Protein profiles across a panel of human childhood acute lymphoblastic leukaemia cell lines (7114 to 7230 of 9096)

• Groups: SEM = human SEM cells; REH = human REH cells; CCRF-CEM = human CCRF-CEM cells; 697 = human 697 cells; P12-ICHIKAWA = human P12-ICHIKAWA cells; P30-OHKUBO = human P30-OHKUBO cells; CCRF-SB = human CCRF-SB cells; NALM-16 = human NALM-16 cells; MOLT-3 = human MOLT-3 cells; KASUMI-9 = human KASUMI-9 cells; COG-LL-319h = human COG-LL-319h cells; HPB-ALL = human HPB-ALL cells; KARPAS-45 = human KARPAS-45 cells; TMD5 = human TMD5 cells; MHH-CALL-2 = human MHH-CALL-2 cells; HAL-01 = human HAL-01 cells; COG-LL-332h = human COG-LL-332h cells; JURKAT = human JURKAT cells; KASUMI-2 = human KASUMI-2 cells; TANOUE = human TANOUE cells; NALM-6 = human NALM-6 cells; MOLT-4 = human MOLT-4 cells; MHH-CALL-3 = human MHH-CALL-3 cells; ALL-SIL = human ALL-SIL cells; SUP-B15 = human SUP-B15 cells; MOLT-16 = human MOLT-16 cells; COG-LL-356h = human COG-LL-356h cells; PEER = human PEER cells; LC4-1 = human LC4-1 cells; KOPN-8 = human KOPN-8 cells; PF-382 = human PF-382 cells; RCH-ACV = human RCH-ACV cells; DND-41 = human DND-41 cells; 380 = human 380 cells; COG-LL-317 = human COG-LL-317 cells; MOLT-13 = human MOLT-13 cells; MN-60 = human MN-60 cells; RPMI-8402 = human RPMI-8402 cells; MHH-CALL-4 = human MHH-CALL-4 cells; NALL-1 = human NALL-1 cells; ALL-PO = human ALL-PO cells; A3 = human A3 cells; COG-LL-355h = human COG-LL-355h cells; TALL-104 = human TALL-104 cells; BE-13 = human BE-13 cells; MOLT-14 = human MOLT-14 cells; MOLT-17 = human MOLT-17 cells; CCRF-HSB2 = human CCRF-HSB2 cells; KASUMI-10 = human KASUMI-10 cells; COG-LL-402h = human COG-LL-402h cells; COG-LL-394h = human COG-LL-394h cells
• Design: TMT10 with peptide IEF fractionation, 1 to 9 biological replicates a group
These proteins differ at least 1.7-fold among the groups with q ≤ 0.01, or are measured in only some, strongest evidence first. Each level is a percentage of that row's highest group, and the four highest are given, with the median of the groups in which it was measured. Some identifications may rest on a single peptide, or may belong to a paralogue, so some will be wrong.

gene	accession	protein name	levels
ZBED5	Q49AG3	Zinc finger BED domain-containing protein 5	KASUMI-9 (100), MHH-CALL-3 (99), REH (97), 380 (95), median of 51 (81)
BIRC5	ENSP00000324180.4	baculoviral IAP repeat containing 5	HPB-ALL (100), DND-41 (79), MOLT-17 (75), SUP-B15 (74), median of 51 (60)
FKBP1A	P62942	Peptidyl-prolyl cis-trans isomerase FKBP1A	COG-LL-355h (100), TALL-104 (95), P12-ICHIKAWA (85), ALL-SIL (84), median of 51 (63)
ELK1	P19419	ETS domain-containing protein Elk-1	NALM-16 (100), KASUMI-10 (88), MHH-CALL-2 (84), COG-LL-356h (82), median of 51 (60)
GNB5	O14775	Guanine nucleotide-binding protein subunit beta-5	JURKAT (100), A3 (100), ALL-SIL (98), PF-382 (95), median of 51 (63)
TSEN54	Q7Z6J9	tRNA-splicing endonuclease subunit Sen54	A3 (100), MOLT-4 (95), MOLT-14 (93), MOLT-3 (90), median of 51 (67)
MRPL22	Q9NWU5	Large ribosomal subunit protein uL22m	MN-60 (100), KASUMI-10 (91), COG-LL-356h (88), MHH-CALL-4 (85), median of 51 (73)
STX17	P56962	Syntaxin-17	COG-LL-355h (100), PF-382 (94), MHH-CALL-3 (92), COG-LL-394h (91), median of 51 (70)
AP2M1	Q96CW1	AP-2 complex subunit mu	TALL-104 (100), MHH-CALL-4 (88), PEER (82), COG-LL-394h (81), median of 51 (67)
TTLL5	Q6EMB2	Tubulin polyglutamylase TTLL5	NALM-16 (100), COG-LL-394h (94), KASUMI-10 (87), KASUMI-2 (87), median of 51 (70)
SLC35E1	ENSP00000400435.2	solute carrier family 35 member E1	TALL-104 (100), JURKAT (95), CCRF-HSB2 (84), A3 (80), median of 51 (58)
SRGAP1	ENSP00000437948.1	SLIT-ROBO Rho GTPase activating protein 1	COG-LL-319h (100), TMD5 (84), RCH-ACV (70), KASUMI-9 (48), median of 28 (33)
ATP5MF-PTCD1	ENSP00000400168.1	ATP5MF-PTCD1 readthrough	TANOUE (100), MN-60 (87), ALL-PO (87), CCRF-SB (85), median of 51 (64)
GPR180	Q86V85	Integral membrane protein GPR180	TALL-104 (100), HPB-ALL (95), DND-41 (94), COG-LL-402h (93), median of 51 (71)
BOP1	Q14137	Ribosome biogenesis protein BOP1	TANOUE (100), ALL-PO (96), 697 (91), A3 (89), median of 51 (63)
UTP6	Q9NYH9	U3 small nucleolar RNA-associated protein 6 homolog	ALL-PO (100), MN-60 (100), TANOUE (91), 697 (91), median of 51 (71)
GOSR2	ENSP00000491266.1	golgi SNAP receptor complex member 2	NALM-16 (100), CCRF-SB (62), COG-LL-356h (55), P30-OHKUBO (51), median of 51 (37)
FAM110A	Q9BQ89	Protein FAM110A	MOLT-16 (100), KASUMI-10 (98), MHH-CALL-4 (94), PEER (86), median of 51 (58)
PGM1	P36871	Phosphoglucomutase-1	TALL-104 (100), MOLT-17 (94), BE-13 (92), KASUMI-9 (89), median of 51 (63)
C6orf62	Q9GZU0	Uncharacterized protein C6orf62	MOLT-4 (100), NALM-6 (82), ALL-SIL (75), MOLT-14 (74), median of 51 (52)
CEP295	Q9C0D2	Centrosomal protein of 295 kDa	HPB-ALL (100), MOLT-17 (89), MOLT-16 (88), 380 (87), median of 51 (71)
TOPBP1	Q92547	DNA topoisomerase 2-binding protein 1	RPMI-8402 (100), HPB-ALL (95), MHH-CALL-2 (95), MOLT-17 (95), median of 51 (77)
BTRC	Q9Y297	F-box/WD repeat-containing protein 1A	A3 (100), JURKAT (69), PEER (56), TANOUE (53), median of 51 (40)
MAD2L1	Q13257	Mitotic spindle assembly checkpoint protein MAD2A	MOLT-14 (100), MOLT-4 (94), RPMI-8402 (94), HPB-ALL (92), median of 51 (75)
GPATCH11	ENSP00000386772.2	G-patch domain containing 11	MN-60 (100), COG-LL-402h (95), MHH-CALL-3 (90), COG-LL-394h (90), median of 51 (68)
COQ4	Q9Y3A0	Ubiquinone biosynthesis protein COQ4 homolog, mitochondrial	KASUMI-10 (100), HAL-01 (77), COG-LL-356h (76), TANOUE (61), median of 51 (42)
CNTNAP2	Q9UHC6	Contactin-associated protein-like 2	COG-LL-402h (100), COG-LL-319h (71), KASUMI-2 (41), MHH-CALL-3 (30), median of 21 (15)
TPRA1	Q86W33	Transmembrane protein adipocyte-associated 1	COG-LL-394h (100), MHH-CALL-4 (88), 380 (83), COG-LL-355h (78), median of 51 (54)
ACVR2B	Q13705	Activin receptor type-2B	HPB-ALL (100), MOLT-4 (100), MOLT-14 (99), MOLT-13 (91), median of 50 (58)
TRMU	O75648	Mitochondrial tRNA-specific 2-thiouridylase 1	COG-LL-394h (100), MN-60 (98), ALL-PO (96), MOLT-4 (82), median of 51 (60)
BEND3	Q5T5X7	BEN domain-containing protein 3	KASUMI-9 (100), HAL-01 (97), P30-OHKUBO (97), KARPAS-45 (97), median of 51 (78)
SLC26A2	P50443	Sulfate transporter	COG-LL-355h (100), REH (69), CCRF-HSB2 (67), NALM-16 (65), median of 51 (54)
CETN2	P41208	Centrin-2	JURKAT (100), 380 (99), MOLT-14 (99), COG-LL-394h (99), median of 51 (75)
ERGIC3	Q9Y282	Endoplasmic reticulum-Golgi intermediate compartment protein 3	BE-13 (100), CCRF-CEM (96), HPB-ALL (95), MOLT-13 (95), median of 51 (74)
GSKIP	Q9P0R6	GSK3B-interacting protein	CCRF-HSB2 (100), TALL-104 (95), MOLT-13 (86), HPB-ALL (78), median of 51 (63)
USP9X	Q93008	Ubiquitin carboxyl-terminal hydrolase 9X	COG-LL-394h (100), KASUMI-10 (93), MOLT-13 (90), RPMI-8402 (82), median of 51 (72)
SLC2A4	P14672	Solute carrier family 2, facilitated glucose transporter member 4	LC4-1 (100), NALM-6 (99), MHH-CALL-2 (99), KASUMI-2 (69), median of 16 (29)
FANCG	O15287	Fanconi anemia group G protein	PF-382 (100), A3 (99), 697 (99), MOLT-3 (95), median of 51 (74)
FBXW9	Q5XUX1	F-box/WD repeat-containing protein 9	MOLT-14 (100), MOLT-3 (91), MN-60 (86), A3 (86), median of 51 (66)
MRPL52	Q86TS9	Large ribosomal subunit protein mL52	MN-60 (100), KASUMI-10 (86), NALM-16 (81), CCRF-SB (81), median of 51 (63)
EIF4H	Q15056	Eukaryotic translation initiation factor 4H	TANOUE (100), JURKAT (81), MOLT-4 (76), PF-382 (63), median of 51 (42)
TIMM44	O43615	Mitochondrial import inner membrane translocase subunit TIM44	MN-60 (100), ALL-PO (98), TANOUE (89), PEER (88), median of 51 (67)
ZNF292	O60281	Zinc finger protein 292	KARPAS-45 (100), NALL-1 (93), COG-LL-319h (87), SUP-B15 (87), median of 51 (63)
TIE1	P35590	Tyrosine-protein kinase receptor Tie-1	LC4-1 (100), BE-13 (80), PEER (79), KASUMI-10 (68), median of 20 (45)
HSPA9	P38646	Stress-70 protein, mitochondrial	MN-60 (100), TANOUE (100), 697 (90), CCRF-SB (86), median of 51 (69)
PPAT	Q06203	Amidophosphoribosyltransferase	ALL-PO (100), TANOUE (80), P30-OHKUBO (71), JURKAT (69), median of 51 (53)
PAQR8	ENSP00000427161.1	progestin and adipoQ receptor family member 8	P12-ICHIKAWA (100), RCH-ACV (97), CCRF-HSB2 (91), ALL-PO (81), median of 32 (51)
ZW10	O43264	Centromere/kinetochore protein zw10 homolog	BE-13 (100), PEER (95), A3 (92), PF-382 (89), median of 51 (78)
URB1	O60287	Nucleolar pre-ribosomal-associated protein 1	ALL-PO (100), MN-60 (93), 697 (93), TANOUE (93), median of 51 (75)
UBR3	ENSP00000376409.2	ubiquitin protein ligase E3 component n-recognin 3	COG-LL-356h (100), CCRF-SB (98), MOLT-16 (95), MOLT-17 (92), median of 51 (60)
BTBD1	Q9H0C5	BTB/POZ domain-containing protein 1	MN-60 (100), 697 (96), KASUMI-2 (96), KOPN-8 (90), median of 51 (74)
MRPL21	Q7Z2W9	Large ribosomal subunit protein bL21m	KASUMI-10 (100), MN-60 (98), MHH-CALL-4 (86), MOLT-14 (86), median of 51 (66)
PSEN1	P49768	Presenilin-1	NALM-16 (100), TANOUE (87), CCRF-HSB2 (83), TALL-104 (78), median of 51 (58)
EBNA1BP2	Q99848	Probable rRNA-processing protein EBP2	JURKAT (100), A3 (92), TANOUE (86), REH (84), median of 51 (60)
AIRIM	Q9NX04	AFG2-interacting ribosome maturation factor	JURKAT (100), A3 (96), KARPAS-45 (92), ALL-PO (81), median of 51 (59)
NCAPG	ENSP00000425625.1	non-SMC condensin I complex subunit G	COG-LL-317 (100), 380 (98), KARPAS-45 (96), HPB-ALL (96), median of 51 (69)
UROD	P06132	Uroporphyrinogen decarboxylase	REH (100), NALM-16 (98), RPMI-8402 (88), BE-13 (79), median of 51 (63)
IBA57	Q5T440	Iron-sulfur cluster assembly factor IBA57, mitochondrial	KASUMI-2 (100), COG-LL-355h (96), MHH-CALL-4 (93), TMD5 (82), median of 51 (62)
ANKRD36C	Q5JPF3	Ankyrin repeat domain-containing protein 36C	HPB-ALL (100), PF-382 (77), JURKAT (75), DND-41 (72), median of 49 (54)
SLC25A35	Q3KQZ1	Solute carrier family 25 member 35	COG-LL-394h (100), KASUMI-10 (85), CCRF-CEM (79), TALL-104 (74), median of 48 (43)
NAA20	P61599	N-alpha-acetyltransferase 20	ALL-PO (100), MN-60 (92), NALL-1 (83), NALM-6 (80), median of 51 (65)
GMIP	Q9P107	GEM-interacting protein	TALL-104 (100), COG-LL-356h (72), TANOUE (63), CCRF-HSB2 (61), median of 44 (37)
NUCKS1	Q9H1E3	Nuclear ubiquitous casein and cyclin-dependent kinase substrate 1	COG-LL-402h (100), COG-LL-319h (89), RPMI-8402 (87), KASUMI-9 (85), median of 51 (59)
ARF5	P84085	ADP-ribosylation factor 5	PEER (100), MOLT-13 (96), BE-13 (91), MOLT-14 (89), median of 51 (69)
TM7SF2	O76062	Delta(14)-sterol reductase TM7SF2	MN-60 (100), COG-LL-402h (95), P30-OHKUBO (83), MOLT-14 (82), median of 51 (51)
CIRBP	ENSP00000465077.1	cold inducible RNA binding protein	KARPAS-45 (100), RCH-ACV (94), NALM-16 (90), RPMI-8402 (87), median of 48 (64)
MRVI1	ENSP00000432067.2	murine retrovirus integration site 1 homolog	MHH-CALL-4 (100), COG-LL-394h (32), COG-LL-355h (24), NALL-1 (15), median of 18 (13)
ISCA1	Q9BUE6	Iron-sulfur cluster assembly 1 homolog, mitochondrial	SEM (100), MOLT-14 (99), SUP-B15 (93), RPMI-8402 (92), median of 51 (73)
SP3	Q02447	Transcription factor Sp3	380 (100), HPB-ALL (99), COG-LL-402h (97), COG-LL-317 (94), median of 51 (78)
POGLUT1	Q8NBL1	Protein O-glucosyltransferase 1	TALL-104 (100), ALL-PO (86), KASUMI-10 (85), RPMI-8402 (84), median of 51 (66)
MYLK3	Q32MK0	Myosin light chain kinase 3	MN-60 (100), TANOUE (79), P30-OHKUBO (79), LC4-1 (56), median of 38 (25)
TRAPPC8	Q9Y2L5	Trafficking protein particle complex subunit 8	MOLT-13 (100), COG-LL-355h (95), 380 (95), COG-LL-319h (90), median of 51 (73)
RAD21	O60216	Double-strand-break repair protein rad21 homolog	COG-LL-394h (100), NALL-1 (94), MOLT-3 (94), MOLT-4 (94), median of 51 (81)
SLC33A1	O00400	Acetyl-coenzyme A transporter 1	COG-LL-394h (100), TALL-104 (91), COG-LL-355h (81), KASUMI-10 (76), median of 51 (59)
UBE2S	Q16763	Ubiquitin-conjugating enzyme E2 S	JURKAT (100), A3 (75), MOLT-17 (71), HPB-ALL (71), median of 51 (48)
GATAD1	Q8WUU5	GATA zinc finger domain-containing protein 1	COG-LL-394h (100), NALL-1 (99), TMD5 (97), KASUMI-9 (96), median of 51 (76)
FOXM1	Q08050	Forkhead box protein M1	RPMI-8402 (100), HAL-01 (95), KOPN-8 (91), CCRF-CEM (86), median of 51 (71)
FBXL20	ENSP00000462878.1	F-box and leucine rich repeat protein 20	MOLT-13 (100), BE-13 (98), CCRF-HSB2 (84), COG-LL-317 (82), median of 49 (57)
CLINT1	Q14677	Clathrin interactor 1	BE-13 (100), TALL-104 (87), CCRF-CEM (87), COG-LL-355h (84), median of 51 (64)
BMS1	Q14692	Ribosome biogenesis protein BMS1 homolog	MN-60 (100), TANOUE (96), ALL-PO (94), 697 (89), median of 51 (72)
SOX5	ENSP00000441973.2	SRY-box transcription factor 5	MOLT-17 (100), MHH-CALL-3 (52), KOPN-8 (42), MOLT-16 (40), median of 21 (24)
PEX11B	O96011	Peroxisomal membrane protein 11B	MN-60 (100), COG-LL-355h (74), TALL-104 (69), KASUMI-10 (69), median of 51 (49)
ESPL1	Q14674	Separin	HPB-ALL (100), MOLT-17 (97), 380 (82), KOPN-8 (81), median of 51 (63)
CGRRF1	Q99675	Cell growth regulator with RING finger domain protein 1	NALM-16 (100), MOLT-17 (98), A3 (97), NALM-6 (95), median of 51 (55)
UBE2N	P61088	Ubiquitin-conjugating enzyme E2 N	CCRF-SB (100), ALL-SIL (96), COG-LL-356h (95), TALL-104 (92), median of 51 (78)
ATE1	ENSP00000440881.1	arginyltransferase 1	TALL-104 (100), TMD5 (94), COG-LL-394h (86), LC4-1 (85), median of 51 (63)
KHDRBS1	Q07666	KH domain-containing, RNA-binding, signal transduction-associated protein 1	ALL-SIL (100), KARPAS-45 (92), COG-LL-319h (87), HPB-ALL (86), median of 51 (74)
CCDC112	ENSP00000424876.1	coiled-coil domain containing 112	JURKAT (100), MOLT-4 (95), TANOUE (77), MOLT-3 (67), median of 29 (38)
HPS6	Q86YV9	BLOC-2 complex member HPS6	MN-60 (100), TALL-104 (98), KASUMI-10 (97), COG-LL-356h (97), median of 51 (79)
DUSP22	Q9NRW4	Dual specificity protein phosphatase 22	CCRF-SB (100), COG-LL-356h (60), TALL-104 (52), KOPN-8 (45), median of 50 (24)
CHMP6	ENSP00000460389.1	charged multivesicular body protein 6	COG-LL-355h (100), MOLT-3 (92), COG-LL-402h (87), ALL-SIL (81), median of 49 (55)
CSNK1G3	Q9Y6M4	Casein kinase I isoform gamma-3	SEM (100), KASUMI-2 (95), 697 (93), MOLT-16 (87), median of 51 (64)
RALBP1	Q15311	RalA-binding protein 1	NALL-1 (100), REH (96), COG-LL-394h (93), LC4-1 (86), median of 51 (72)
NARS1	ENSP00000466919.1	asparaginyl-tRNA synthetase 1	MHH-CALL-2 (100), NALL-1 (89), SUP-B15 (87), NALM-16 (86), median of 51 (63)
RPL17	ENSP00000481145.1	ribosomal protein L17	MN-60 (100), 697 (87), COG-LL-356h (84), CCRF-SB (82), median of 51 (66)
NCAPH	Q15003	Condensin complex subunit 2	SEM (100), KOPN-8 (98), MOLT-3 (97), MOLT-17 (97), median of 51 (78)
AP1AR	Q63HQ0	AP-1 complex-associated regulatory protein	COG-LL-394h (100), ALL-PO (98), MN-60 (96), LC4-1 (94), median of 51 (69)
TK1	P04183	Thymidine kinase, cytosolic	DND-41 (100), ALL-SIL (95), HAL-01 (92), KOPN-8 (89), median of 51 (60)
SLC20A1	Q8WUM9	Sodium-dependent phosphate transporter 1	697 (100), MHH-CALL-2 (100), KARPAS-45 (99), SUP-B15 (97), median of 51 (71)
ZSCAN16	Q9H4T2	Zinc finger and SCAN domain-containing protein 16	MHH-CALL-3 (100), COG-LL-402h (99), HAL-01 (92), KASUMI-9 (91), median of 44 (51)
MBTD1	Q05BQ5	MBT domain-containing protein 1	380 (100), COG-LL-394h (97), MOLT-14 (92), COG-LL-402h (91), median of 51 (72)
SLC16A2	P36021	Monocarboxylate transporter 8	NALM-16 (100), REH (97), 697 (85), TMD5 (82), median of 50 (44)
ARV1	ENSP00000416039.1	ARV1 homolog, fatty acid homeostasis modulator	A3 (100), KARPAS-45 (84), 697 (79), COG-LL-332h (76), median of 51 (54)
SNN	O75324	Stannin	MN-60 (100), COG-LL-355h (99), CCRF-SB (79), KARPAS-45 (73), median of 47 (50)
EIF2B2	P49770	Translation initiation factor eIF2B subunit beta	TANOUE (100), MN-60 (97), NALM-16 (95), A3 (94), median of 51 (74)
UBE4B	O95155	Ubiquitin conjugation factor E4 B	RPMI-8402 (100), CCRF-HSB2 (89), BE-13 (88), COG-LL-394h (86), median of 51 (74)
ENTPD7	Q9NQZ7	Ectonucleoside triphosphate diphosphohydrolase 7	BE-13 (100), MOLT-14 (95), MOLT-17 (93), PEER (88), median of 13 (51)
PDIA3	ENSP00000389906.1	protein disulfide isomerase family A member 3	TALL-104 (100), CCRF-SB (80), SUP-B15 (79), MHH-CALL-2 (77), median of 51 (63)
PIP4K2B	P78356	Phosphatidylinositol 5-phosphate 4-kinase type-2 beta	COG-LL-355h (100), ALL-PO (100), MHH-CALL-4 (90), TMD5 (88), median of 51 (73)
PRPSAP2	O60256	Phosphoribosyl pyrophosphate synthase-associated protein 2	COG-LL-356h (100), CCRF-SB (96), MN-60 (82), KOPN-8 (81), median of 51 (71)
CABLES2	Q9BTV7	CDK5 and ABL1 enzyme substrate 2	MOLT-4 (100), KASUMI-9 (94), COG-LL-394h (94), KARPAS-45 (87), median of 51 (69)
ZNF808	Q8N4W9	Zinc finger protein 808	RPMI-8402 (100), COG-LL-317 (92), COG-LL-394h (88), HPB-ALL (87), median of 51 (68)
SCFD2	Q8WU76	Sec1 family domain-containing protein 2	BE-13 (100), PEER (96), JURKAT (85), A3 (84), median of 51 (66)
CDK1	P06493	Cyclin-dependent kinase 1	HPB-ALL (100), MOLT-13 (99), RPMI-8402 (98), MOLT-17 (95), median of 51 (70)
PEX3	P56589	Peroxisomal biogenesis factor 3	MN-60 (100), PEER (99), COG-LL-356h (96), CCRF-SB (91), median of 51 (63)
CHAF1B	Q13112	Chromatin assembly factor 1 subunit B	KARPAS-45 (100), REH (98), RPMI-8402 (92), ALL-SIL (91), median of 51 (79)
RPL31	P62899	Large ribosomal subunit protein eL31	MN-60 (100), CCRF-SB (88), 697 (88), MOLT-16 (87), median of 51 (67)